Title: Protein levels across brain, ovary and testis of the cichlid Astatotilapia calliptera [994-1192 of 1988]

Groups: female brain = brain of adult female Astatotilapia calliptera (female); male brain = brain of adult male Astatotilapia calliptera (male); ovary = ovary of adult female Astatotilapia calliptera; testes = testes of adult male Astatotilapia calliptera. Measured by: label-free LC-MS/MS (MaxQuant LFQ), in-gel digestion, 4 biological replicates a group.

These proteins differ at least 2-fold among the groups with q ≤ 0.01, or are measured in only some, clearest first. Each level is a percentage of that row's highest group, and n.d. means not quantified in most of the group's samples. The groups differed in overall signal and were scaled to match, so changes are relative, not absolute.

gene	description	female brain	male brain	ovary	testes
slc3a2b	4F2 cell-surface antigen he	81	100	24	n.d.
mcamb	melanoma cell adhesion molecu	32	20	n.d.	100
snrpa1	small nuclear ribonucleoprotein p	39	31	47	100
rpl19	60S ribosomal protein L19	33	47	100	91
mvp	major vault protein	33	34	95	100
akt2l	AKT serine/threonine kinase 2	n.d.	29	66	100
bpgm	bisphosphoglycerate mutase	86	100	n.d.	33
VAPB	vesicle-associated membrane pr	100	99	26	63
RPS6KA1	ribosomal protein S6 kinase	97	100	n.d.	20
hsp90aa1.2	heat shock protein HSP 90-a	98	88	32	100
nup155	nucleoporin 155	32	20	n.d.	100
cops5	COP9 signalosome subunit 5	60	60	32	100
ggps1	geranylgeranyl diphosphate synt	23	28	55	100
rab11ba	ras-related protein Rab-11B-li	47	29	n.d.	100
rps21	ribosomal protein S21	40	28	100	67
ENSACLP00000017337.1	FUN14 domain-containing protein 1-like	100	70	n.d.	32
ENSACLP00000034793.1	ubiquitin-conjugating enzyme E2 L3-like	30	30	84	100
sugt1	SGT1 homolog, MIS12 kinetochor	44	45	23	100
zgc:101744	receptor expression-enhan	n.d.	17	n.d.	100
rps12	ribosomal protein S12	41	35	85	100
hsd17b10	hydroxysteroid 17-beta dehyd	100	93	29	75
abhd14a	abhydrolase domain containin	95	100	n.d.	35
nsfb	vesicle-fusing ATPase-like	31	22	n.d.	100
hpxa	hemopexin-like	35	89	100	60
psmb3	proteasome 20S subunit beta 3	34	38	58	100
sil1	SIL1 nucleotide exchange factor	n.d.	n.d.	100	26
mob1bb	MOB kinase activator 1B	100	63	n.d.	25
bdh1	3-hydroxybutyrate dehydrogenase	24	24	n.d.	100
psma1	proteasome 20S subunit alpha 1	36	50	55	100
plg	plasminogen-like	n.d.	n.d.	100	21
map2k6	dual specificity mitogen-activat	87	100	n.d.	28
vwa11	von Willebrand factor A domain co	n.d.	n.d.	100	16
parp4	poly(ADP-ribose) polymerase fami	19	32	n.d.	100
gnsa	glucosamine (N-acetyl)-6-sulfat	n.d.	n.d.	25	100
ENSACLP00000034875.1	zyxin	21	26	100	56
tpm4a	tropomyosin 4	15	n.d.	100	19
snu13a	small nuclear ribonucleoprotei	31	30	100	91
htt	huntingtin	67	100	n.d.	26
CHORDC1	cysteine and histidine-rich	18	n.d.	23	100
pdia3	protein disulfide isomerase fam	36	30	67	100
lcat	lecithin-cholesterol acyltransfer	n.d.	n.d.	100	23
rabggta	Rab geranylgeranyltransferase	100	91	35	36
dynlrb1	dynein, light chain, roadblock-ty	56	39	28	100
stxbp2	syntaxin-binding protein 2-li	n.d.	n.d.	20	100
prkcsh	protein kinase C substrate 80	38	30	100	82
DYNC1I2	dynein, cytoplasmic 1, inte	93	100	n.d.	36
ampd2a	AMP deaminase 2-like	100	99	85	29
lcp1	lymphocyte cytosolic protein 1	25	26	100	28
rbb4l	histone-binding protein RBBP7	37	23	46	100
rack1	guanine nucleotide-binding pro	40	36	89	100
scpep1	serine carboxypeptidase 1	n.d.	n.d.	37	100
dpp3	dipeptidyl peptidase 3	37	38	100	60
tpd52l2b	tpd52 like 2b	29	39	100	81
pgd	phosphogluconate dehydrogenase	37	44	100	86
ENSACLP00000017600.1	serine/threonine-protein phosphatase PP1-beta c	100	80	n.d.	33
idh3g	isocitrate dehydrogenase (NAD	98	100	30	39
ENSACLP00000041069.1	apolipoprotein C-I-like	20	n.d.	100	n.d.
ostf1	osteoclast stimulating factor	n.d.	28	82	100
fnbp1b	formin binding protein 1b	100	80	43	22
adar	adenosine deaminase RNA specifi	n.d.	22	n.d.	100
kctd12.2	BTB/POZ domain-containing p	26	25	100	63
CSK	C-terminal Src kinase	81	100	n.d.	34
acadsb	acyl-CoA dehydrogenase short/	100	77	21	84
sept15	septin-7-like	85	66	28	100
agps	alkylglycerone phosphate synth	28	24	n.d.	100
NUP62	nucleoporin 62	23	19	n.d.	100
GCDH	glutaryl-CoA dehydrogenase	64	47	28	100
ano10a	anoctamin 10	25	n.d.	n.d.	100
ENSACLP00000010641.1	alpha-1-antitrypsin homolog	25	42	100	24
cttn	cortactin	88	100	24	32
slc9a3r1b	Na(+)/H(+) exchange regula	97	83	100	29
uqcr10	cytochrome b-c1 complex subun	100	62	n.d.	32
ARHGDIA	rho GDP-dissociation inhibit	34	27	100	72
msna	moesin	26	22	64	100
cds2	phosphatidate cytidylyltransfera	88	100	n.d.	25
chdh	choline dehydrogenase	27	39	n.d.	100
rpl11	ribosomal protein L11	25	32	100	98
psmd9	proteasome 26S subunit, non-A	28	34	n.d.	100
ufd1l	ubiquitin recognition factor	29	28	34	100
ENSACLP00000029147.1		n.d.	n.d.	100	21
ENSACLP00000032958.1	actin-related protein 2/3 complex subunit 5-like	29	36	100	47
psmd5	proteasome 26S subunit, non-ATP	25	20	29	100
eps15l1a	epidermal growth factor recep	100	86	n.d.	35
ENSACLP00000026178.1	TLE family member 1, transcriptional corepressor	55	100	n.d.	22
ENSACLP00000041226.1		n.d.	n.d.	100	23
rpl26	60S ribosomal protein L26	21	31	48	100
rab5aa	ras-related protein Rab-5A	73	59	100	33
RRAGC	Ras related GTP binding C	37	48	n.d.	100
WDR77	WD repeat domain 77	33	33	49	100
YWHAB	14-3-3 protein beta/alpha-A	100	83	26	35
sept6	septin 6	100	86	25	83
zgc:77938	alcohol dehydrogenase class-3	25	27	100	42
capns1b	calpain small subunit 1-like	33	28	100	41
srm	spermidine synthase	35	33	100	58
COX7A2	cytochrome c oxidase subunit	100	94	n.d.	28
rpl30	60S ribosomal protein L30	25	35	100	76
ndufb8	NADH:ubiquinone oxidoreductase	100	89	n.d.	37
scamp2	secretory carrier-associated	n.d.	n.d.	100	16
rpl5b	ribosomal protein L5	26	26	100	43
glrx3	glutaredoxin 3	87	100	22	69
cct8	chaperonin containing TCP1 sub	49	51	33	100
ALDH18A1	delta-1-pyrroline-5-carboxyl	21	30	n.d.	100
rpl35	60S ribosomal protein L35	29	46	100	46
ENSACLP00000036204.1	CD97 antigen-like	n.d.	26	n.d.	100
RPL7A	ribosomal protein L7a	23	21	100	66
eif6	eukaryotic translation initiation f	28	33	100	69
pin1	peptidyl-prolyl cis-trans isome	100	95	31	93
hagh	hydroxyacylglutathione hydrolas	49	44	27	100
rps15a	ribosomal protein S15a	33	25	100	62
umps	uridine monophosphate synthetas	34	25	36	100
rbm4.3	RNA-binding protein 4B-like	100	55	n.d.	29
ndufb4	NADH:ubiquinone oxidoreductase	100	94	n.d.	34
spag9a	C-Jun-amino-terminal kinase-in	100	89	n.d.	34
ENSACLP00000014795.1	uncharacterized LOC113015239	35	65	100	55
mdh2	malate dehydrogenase 2, NAD (mi	95	100	42	46
rabep1	rabaptin, RAB GTPase binding	100	91	n.d.	39
serhl	serine hydrolase like	n.d.	20	n.d.	100
pebp1	phosphatidylethanolamine bindi	95	100	31	76
sephs1	selenophosphate synthetase 1	26	30	38	100
igsf21a	immunoglobin superfamily, mem	29	29	100	n.d.
APOH	beta-2-glycoprotein 1-like	n.d.	27	100	31
trmt112	tRNA methyltransferase subuni	42	37	n.d.	100
COPS6	COP9 signalosome subunit 6	55	68	25	100
ENSACLP00000024033.1	phosphatidylinositol 3,4,5-trisphosphate 3-phosphata	91	100	n.d.	37
ch25hl3	cholesterol 25-hydroxylase lik	39	32	82	100
ykt6	YKT6 v-SNARE homolog	100	84	31	80
wipf2b	WAS/WASL interacting protein fami	100	100	n.d.	33
oga	O-GlcNAcase	28	47	n.d.	100
myo18ab	myosin XVIIIAb	92	100	n.d.	39
reep5	receptor accessory protein 5	37	32	26	100
hdlbpa	high density lipoprotein bind	34	35	31	100
acsl3b	long-chain-fatty-acid--CoA li	87	100	36	26
mdh1ab	malate dehydrogenase, cytopl	39	27	100	35
atp5pf	ATP synthase peripheral stalk	100	39	n.d.	26
ENSACLP00000025151.1	caspase-1-A-like	n.d.	n.d.	100	30
pip4k2ca	phosphatidylinositol-5-phosph	100	91	45	36
fth1a	ferritin, heavy polypeptide 1a	48	58	100	32
serpini1	serpin family I member 1	96	100	n.d.	27
bckdha	branched chain keto acid dehydr	100	90	35	79
rps10	ribosomal protein S10	32	30	55	100
ilf3b	interleukin enhancer binding fa	84	73	30	100
cnpy1	protein canopy-1-like	n.d.	n.d.	100	23
cisd2	CDGSH iron sulfur domain 2	39	38	43	100
rps16	ribosomal protein S16	23	29	100	65
ddx1	DEAD-box helicase 1	33	33	72	100
prdx1	peroxiredoxin-1	29	32	71	100
acp2	acid phosphatase 2, lysosomal	n.d.	28	83	100
purbb	transcriptional activator prot	90	100	56	35
ptgesl	prostaglandin E synthase 2-li	92	100	n.d.	33
cav2	caveolin 2	n.d.	n.d.	100	27
atg7	autophagy related 7	87	100	37	54
hspe1	MOB-like protein phocein	44	34	62	100
CPA1	carboxypeptidase A1-like	n.d.	n.d.	19	100
uchl1	ubiquitin C-terminal hydrolase	27	31	27	100
glud1b	glutamate dehydrogenase, mitoch	33	30	40	100
entpd1	ectonucleoside triphosphate d	n.d.	26	100	25
ssr4	signal sequence receptor, delta	36	31	100	100
mif	macrophage migration inhibitory	99	100	35	36
adrm1	adhesion regulating molecule 1	35	31	n.d.	100
gpia	glucose-6-phosphate isomerase-like	100	96	59	34
ENSACLP00000004930.1		100	99	n.d.	27
hmgcl	3-hydroxy-3-methylglutaryl-CoA l	66	67	33	100
erap2	endoplasmic reticulum aminopep	n.d.	19	69	100
lamb1b	laminin subunit beta-1-like	24	29	100	54
arsa	arylsulfatase A	27	28	100	44
prelp	prolargin-like	n.d.	n.d.	39	100
RPS17	40S ribosomal protein S17	31	46	100	66
atp5mf	ATP synthase membrane subunit	100	92	24	61
ENSACLP00000033222.1		100	81	41	25
gltpb	glycolipid transfer protein-li	35	34	n.d.	100
ublcp1	ubiquitin like domain contain	33	40	n.d.	100
mtpn	myotrophin	100	72	25	37
ENSACLP00000030544.1		39	47	100	34
arrb2a	arrestin beta 2	42	49	100	30
lap3	leucine aminopeptidase 3	28	43	75	100
ndufb7	NADH:ubiquinone oxidoreductase	100	72	n.d.	42
dhrs12	dehydrogenase/reductase 12	69	62	100	24
psmd10	proteasome 26S subunit, non-A	32	43	n.d.	100
copg2	coatomer protein complex, sub	42	38	78	100
plpp3	phospholipid phosphatase 3	48	100	45	26
ENSACLP00000035533.1	chimerin 1	73	100	66	33
si:ch73-132f6.5		68	100	n.d.	37
psmd4b	26S proteasome non-ATPase reg	39	43	n.d.	100
gnaia	guanine nucleotide-binding pro	98	100	n.d.	33
ENSACLP00000029079.1		99	100	n.d.	38
lcmt1	leucine carboxyl methyltransfer	100	96	n.d.	39
uqcrfs1	cytochrome b-c1 complex subunit	100	77	n.d.	41
cct6a	chaperonin containing TCP1 su	47	54	24	100
UBE2O	ubiquitin conjugating enzyme E2	90	100	n.d.	41
rab35b	RAB35, member RAS oncogene fami	99	100	51	35
atp5md	ATP synthase membrane subunit DA	100	73	33	47
snrnp70	small nuclear ribonucleoprote	86	100	n.d.	38
lhpp	phospholysine phosphohistidine	100	94	n.d.	36
pgrmc2	progesterone receptor membrane	49	39	n.d.	100
si:ch211-1a19.3	uncharacterized LOC	n.d.	n.d.	100	29
sf3b1	splicing factor 3b subunit 1	53	62	28	100
ssr1	signal sequence receptor subunit	44	37	100	95
ndufb6	NADH:ubiquinone oxidoreductase	100	83	n.d.	40
macrod1	mono-ADP ribosylhydrolase 1	28	27	100	35